## Metabolites in healthy mouse lung and skeletal muscle and in 4T1 breast cancer lesions excised from them

Mouse 4T1 mammary carcinoma cells of a variant selected in skeletal muscle (4T1-SkM) and tagged with mCherry were allowed to spread to the lung and to skeletal muscle. Fluorescent lesions were cut out of the lung, the tibialis anterior and the upper-arm muscles with as little surrounding tissue as possible, and the same tissues were taken from tumour-free mice as healthy controls. The study asks why skeletal muscle resists metastatic colonization, and points to oxidative stress in muscle as a brake on tumour cell growth.

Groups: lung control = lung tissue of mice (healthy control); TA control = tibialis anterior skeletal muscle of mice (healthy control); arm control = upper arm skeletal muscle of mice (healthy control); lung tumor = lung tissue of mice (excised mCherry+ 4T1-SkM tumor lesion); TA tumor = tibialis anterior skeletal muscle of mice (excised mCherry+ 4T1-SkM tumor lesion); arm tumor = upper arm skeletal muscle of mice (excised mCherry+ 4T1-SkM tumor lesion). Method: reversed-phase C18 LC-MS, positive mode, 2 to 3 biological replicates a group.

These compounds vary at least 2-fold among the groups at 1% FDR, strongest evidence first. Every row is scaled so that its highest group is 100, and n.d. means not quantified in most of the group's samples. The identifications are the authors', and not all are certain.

  Carnosine — lung control = <1, TA control = 86, arm control = 91, lung tumor = <1, TA tumor = 100, arm tumor = 30
  IMP — lung control = 2, TA control = 96, arm control = 100, lung tumor = 7, TA tumor = 70, arm tumor = 77
  5,6-Dihydrouracil — lung control = 4, TA control = 100, arm control = 93, lung tumor = 5, TA tumor = 70, arm tumor = 74
  Serotonin — lung control = 100, TA control = 3, arm control = 2, lung tumor = 6, TA tumor = 5, arm tumor = 5
  gamma-Glutamylputrescine — lung control = 2, TA control = 100, arm control = 59, lung tumor = 17, TA tumor = 98, arm tumor = 93
  N-Acetylhistidine — lung control = 10, TA control = 90, arm control = 100, lung tumor = 7, TA tumor = 84, arm tumor = 32
  N1-Acetylspermidine — lung control = 50, TA control = 5, arm control = 10, lung tumor = 100, TA tumor = 33, arm tumor = 52
  Adenosine — lung control = 100, TA control = 5, arm control = 3, lung tumor = 74, TA tumor = 20, arm tumor = 24
  gamma-Glutamylglutamine — lung control = 100, TA control = 10, arm control = 3, lung tumor = 76, TA tumor = 33, arm tumor = 45
  Histidine — lung control = 10, TA control = 97, arm control = 100, lung tumor = 15, TA tumor = 86, arm tumor = 58
  Adenylyl sulfate — lung control = 3, TA control = 84, arm control = 100, lung tumor = 27, TA tumor = 91, arm tumor = 95
  CAR 14:1 — lung control = 3, TA control = 31, arm control = 13, lung tumor = 2, TA tumor = 100, arm tumor = 34
  Glycerophosphoethanolamine — lung control = 86, TA control = 9, arm control = 10, lung tumor = 100, TA tumor = 21, arm tumor = 32
  Alanine — lung control = 11, TA control = 100, arm control = 78, lung tumor = 18, TA tumor = 74, arm tumor = 80
  Glutamine — lung control = 11, TA control = 99, arm control = 100, lung tumor = 12, TA tumor = 59, arm tumor = 73
  5-Hydroxyisouric acid — lung control = 2, TA control = 70, arm control = 100, lung tumor = 26, TA tumor = 51, arm tumor = 91
  Methylmalonylcarnitine — lung control = 9, TA control = 100, arm control = 83, lung tumor = 10, TA tumor = 49, arm tumor = 60
  trans-4-Hydroxyproline — lung control = 11, TA control = 91, arm control = 100, lung tumor = 19, TA tumor = 50, arm tumor = 30
  CAR 3:0;DC — lung control = 11, TA control = 100, arm control = 48, lung tumor = 17, TA tumor = 70, arm tumor = 61
  Mevalonic acid — lung control = 11, TA control = 86, arm control = 100, lung tumor = 12, TA tumor = 51, arm tumor = 69
  Phosphoserine — lung control = 72, TA control = 17, arm control = 6, lung tumor = 100, TA tumor = 23, arm tumor = 23
  CAR 10:0 — lung control = 6, TA control = 100, arm control = 83, lung tumor = 14, TA tumor = 49, arm tumor = 76
  Uric acid — lung control = 61, TA control = 19, arm control = 13, lung tumor = 100, TA tumor = 17, arm tumor = 27
  CAR 8:0 — lung control = 9, TA control = 100, arm control = 71, lung tumor = 9, TA tumor = 98, arm tumor = 73
  5-Oxoproline — lung control = 19, TA control = 81, arm control = 100, lung tumor = 26, TA tumor = 61, arm tumor = 74
  Citrulline — lung control = 17, TA control = 100, arm control = 86, lung tumor = 20, TA tumor = 85, arm tumor = 63
  Glutathione disulfide — lung control = 100, TA control = 15, arm control = 15, lung tumor = 55, TA tumor = 24, arm tumor = 23
  Allantoic acid — lung control = 31, TA control = 10, arm control = 8, lung tumor = 100, TA tumor = 12, arm tumor = 18
  Guanine — lung control = 90, TA control = 21, arm control = 17, lung tumor = 100, TA tumor = 34, arm tumor = 84
  Nicotinamide — lung control = 20, TA control = 100, arm control = 68, lung tumor = 23, TA tumor = 75, arm tumor = 57
  Taurine — lung control = 23, TA control = 96, arm control = 100, lung tumor = 28, TA tumor = 98, arm tumor = 91
  AMP — lung control = 81, TA control = 16, arm control = 10, lung tumor = 100, TA tumor = 22, arm tumor = 10
  CMP — lung control = 56, TA control = 19, arm control = 12, lung tumor = 100, TA tumor = 16, arm tumor = 33
  DOPA — lung control = 100, TA control = 12, arm control = 9, lung tumor = 20, TA tumor = 16, arm tumor = 8
  GMP — lung control = 91, TA control = 26, arm control = 22, lung tumor = 100, TA tumor = 20, arm tumor = 25
  gamma-Oxalocrotonic acid — lung control = 100, TA control = 23, arm control = 18, lung tumor = 98, TA tumor = 43, arm tumor = 81
  Lysine — lung control = 24, TA control = 88, arm control = 100, lung tumor = 27, TA tumor = 67, arm tumor = 64
  5'-Methylthioadenosine — lung control = 60, TA control = 24, arm control = 25, lung tumor = 100, TA tumor = 46, arm tumor = 28
  CAR 6:0 — lung control = 18, TA control = 83, arm control = 83, lung tumor = 20, TA tumor = 73, arm tumor = 100
  Uracil — lung control = 36, TA control = 27, arm control = 15, lung tumor = 78, TA tumor = 36, arm tumor = 100
  Cytosine — lung control = 100, TA control = 36, arm control = 19, lung tumor = 80, TA tumor = 63, arm tumor = 79
  CAR 12:0;OH — lung control = 12, TA control = 100, arm control = 71, lung tumor = 20, TA tumor = 11, arm tumor = 58
  Spermidine — lung control = 100, TA control = 19, arm control = 24, lung tumor = 95, TA tumor = 39, arm tumor = 37
  Spermine — lung control = 95, TA control = 26, arm control = 32, lung tumor = 68, TA tumor = 100, arm tumor = 23
  CAR 5:1 — lung control = 12, TA control = 100, arm control = 97, lung tumor = 22, TA tumor = 66, arm tumor = 56
  Adenine — lung control = 78, TA control = 22, arm control = 23, lung tumor = 100, TA tumor = 51, arm tumor = 33
  Threonine — lung control = 24, TA control = 98, arm control = 94, lung tumor = 44, TA tumor = 98, arm tumor = 100
  CAR 10:0;OH — lung control = 16, TA control = 100, arm control = 40, lung tumor = 16, TA tumor = 17, arm tumor = 65
  Cytidine — lung control = 100, TA control = 44, arm control = 27, lung tumor = 82, TA tumor = 66, arm tumor = 98
  Asparagine — lung control = 28, TA control = 60, arm control = 66, lung tumor = 42, TA tumor = 84, arm tumor = 100
  CAR 5:0;OH — lung control = 30, TA control = 100, arm control = 94, lung tumor = 33, TA tumor = 96, arm tumor = 55
  Putrescine — lung control = 45, TA control = 26, arm control = 24, lung tumor = 100, TA tumor = 66, arm tumor = 43
  Carnitine — lung control = 40, TA control = 100, arm control = 69, lung tumor = 31, TA tumor = 68, arm tumor = 58
  Proline — lung control = 28, TA control = 44, arm control = 44, lung tumor = 44, TA tumor = 96, arm tumor = 100
  gamma-Glutamyl-gamma-aminobutyric acid — lung control = 23, TA control = 100, arm control = 70, lung tumor = 31, TA tumor = 69, arm tumor = 77
  S-Adenosylhomocysteine — lung control = 78, TA control = 53, arm control = 38, lung tumor = 100, TA tumor = 30, arm tumor = 63
  Inosine — lung control = 23, TA control = 25, arm control = 23, lung tumor = 28, TA tumor = 51, arm tumor = 100
  CAR 2:0 — lung control = 35, TA control = 100, arm control = 64, lung tumor = 33, TA tumor = 85, arm tumor = 66
  CAR 3:0 — lung control = 29, TA control = 46, arm control = 46, lung tumor = 36, TA tumor = 100, arm tumor = 69
  Ectoine — lung control = 100, TA control = 33, arm control = 54, lung tumor = 32, TA tumor = 37, arm tumor = 23
  Aspartic acid — lung control = 78, TA control = 34, arm control = 39, lung tumor = 100, TA tumor = 45, arm tumor = 64
  Serine — lung control = 34, TA control = 87, arm control = 100, lung tumor = 41, TA tumor = 77, arm tumor = 88
  Xanthine — lung control = 76, TA control = 43, arm control = 34, lung tumor = 100, TA tumor = 37, arm tumor = 100
  Hypoxanthine — lung control = 54, TA control = 31, arm control = 29, lung tumor = 52, TA tumor = 46, arm tumor = 100
  Ascorbic acid — lung control = 39, TA control = 24, arm control = 24, lung tumor = 100, TA tumor = 26, arm tumor = 33
  Arginine — lung control = 55, TA control = 88, arm control = 100, lung tumor = 30, TA tumor = 78, arm tumor = 85
  CAR 8:1 — lung control = 28, TA control = 100, arm control = 60, lung tumor = 36, TA tumor = 69, arm tumor = 76
  UMP — lung control = 72, TA control = 63, arm control = 48, lung tumor = 100, TA tumor = 29, arm tumor = 60
  Tryptophan — lung control = 44, TA control = 43, arm control = 38, lung tumor = 57, TA tumor = 100, arm tumor = 91
  Hypotaurine — lung control = 42, TA control = 94, arm control = 95, lung tumor = 48, TA tumor = 72, arm tumor = 100

Muscle-rich dipeptides and amino acids such as carnosine, N-acetylhistidine, histidine and glutamine are highest in the muscle groups, while serotonin, which the lung takes up from blood, is concentrated in control lung. Lesions excised from muscle closely resemble muscle, so these samples include a large share of host tissue rather than pure tumour. Lung lesions show higher N1-acetylspermidine, uric acid, allantoic acid and phosphoserine than healthy lung.